Negative-mode metabolome of human buffy-coat platelet concentrates stored at room temperature or 4 °C for up to 14 days

Buffy-coat platelet concentrates suspended in plasma were pooled from three donor units and split three ways. One unit was stored under the standard condition of 22 °C with agitation, one at 4 °C with agitation, and one at 4 °C without agitation, then sampled over two weeks. Cold storage is being considered because it lowers the risk of bacterial growth and may preserve haemostatic function. The extracts were made from whole concentrate, so they contain plasma metabolites as well as platelet ones.

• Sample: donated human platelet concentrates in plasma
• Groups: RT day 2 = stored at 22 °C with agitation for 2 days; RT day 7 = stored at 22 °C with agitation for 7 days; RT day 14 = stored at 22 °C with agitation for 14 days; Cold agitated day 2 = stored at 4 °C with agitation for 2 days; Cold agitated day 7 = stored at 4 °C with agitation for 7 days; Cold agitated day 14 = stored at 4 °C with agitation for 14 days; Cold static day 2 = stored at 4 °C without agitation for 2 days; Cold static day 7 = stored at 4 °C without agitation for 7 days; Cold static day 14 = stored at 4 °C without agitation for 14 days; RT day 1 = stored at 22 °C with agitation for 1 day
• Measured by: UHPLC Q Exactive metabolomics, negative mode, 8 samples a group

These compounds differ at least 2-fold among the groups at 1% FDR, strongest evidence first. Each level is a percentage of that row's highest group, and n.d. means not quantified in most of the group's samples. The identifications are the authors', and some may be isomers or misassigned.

name,RT day 2,RT day 7,RT day 14,Cold agitated day 2,Cold agitated day 7,Cold agitated day 14,Cold static day 2,Cold static day 7,Cold static day 14,RT day 1
FA 20:4,21,38,100,26,41,52,27,41,48,19
Inosine,57,42,22,97,78,66,99,72,63,100
"5,6-Dihydrothymine",86,43,23,100,83,75,99,76,72,99
"1,3-Bisphosphoglyceric acid",7,23,5,11,43,100,13,34,97,9
2-Oxoglutaric acid,50,100,84,33,42,49,35,40,46,33
Lactic acid or 2-Phosphoglyceric acid or 3-Phosphoglyceric acid,39,60,100,37,49,65,38,49,61,34
N-Succinyl-glutamate 5-semialdehyde,32,54,100,26,37,52,26,37,52,28
Nicotinic acid mononucleotide,39,64,100,38,51,63,40,53,68,36
Ribose 1-phosphate,90,64,31,69,100,98,64,89,99,64
Butyric acid,69,48,36,79,100,77,70,82,80,54
ADP,95,71,34,91,60,49,94,64,49,100
Glyceraldehyde 3-phosphate or Dihydroxyacetone phosphate,15,50,71,22,19,92,16,44,100,19
Dihomo-gamma-linolenic acid,33,53,100,51,67,85,52,65,72,40
10-Hydroxydecanoic acid,36,64,100,34,45,61,33,44,57,33
ATP,86,71,31,100,63,40,82,61,50,89
Docosapentaenoic acid,26,54,100,35,54,70,37,55,64,32
2-Methyleneglutaric acid,97,82,47,95,91,82,100,92,79,99
Docosahexaenoic acid,28,58,100,37,53,65,37,46,57,33
EPA,35,64,100,47,76,90,50,73,88,34
UDP-N-acetylglucosamine,33,54,100,40,53,51,43,47,62,38
GDP,99,52,40,88,67,54,100,73,54,94
N-Acetylneuraminic acid,69,50,46,87,97,100,82,97,98,85
Ascorbic acid,84,60,25,91,74,38,84,61,35,100
UMP,92,66,35,91,72,60,100,79,64,95
Mannitol,48,53,100,38,41,40,37,33,37,42
Sedoheptulose 7-phosphate,54,71,97,53,53,73,47,68,100,58
Caprylic acid,46,86,100,39,44,57,44,45,51,38

Polyunsaturated free fatty acids peak in concentrates kept at 22 °C for 14 days, among them arachidonic acid, EPA, DHA, docosapentaenoic acid and dihomo-gamma-linolenic acid. So do nicotinic acid mononucleotide and a feature annotated as lactate or phosphoglycerate, which the assay could not tell apart. ATP, ADP and GDP fall to roughly a third to two-fifths of their highest level by day 14 at 22 °C and decline less in the cold, and ascorbate drops under all three conditions. In contrast, the glycolytic intermediates 1,3-bisphosphoglycerate and glyceraldehyde 3-phosphate/dihydroxyacetone phosphate are highest after 14 days at 4 °C.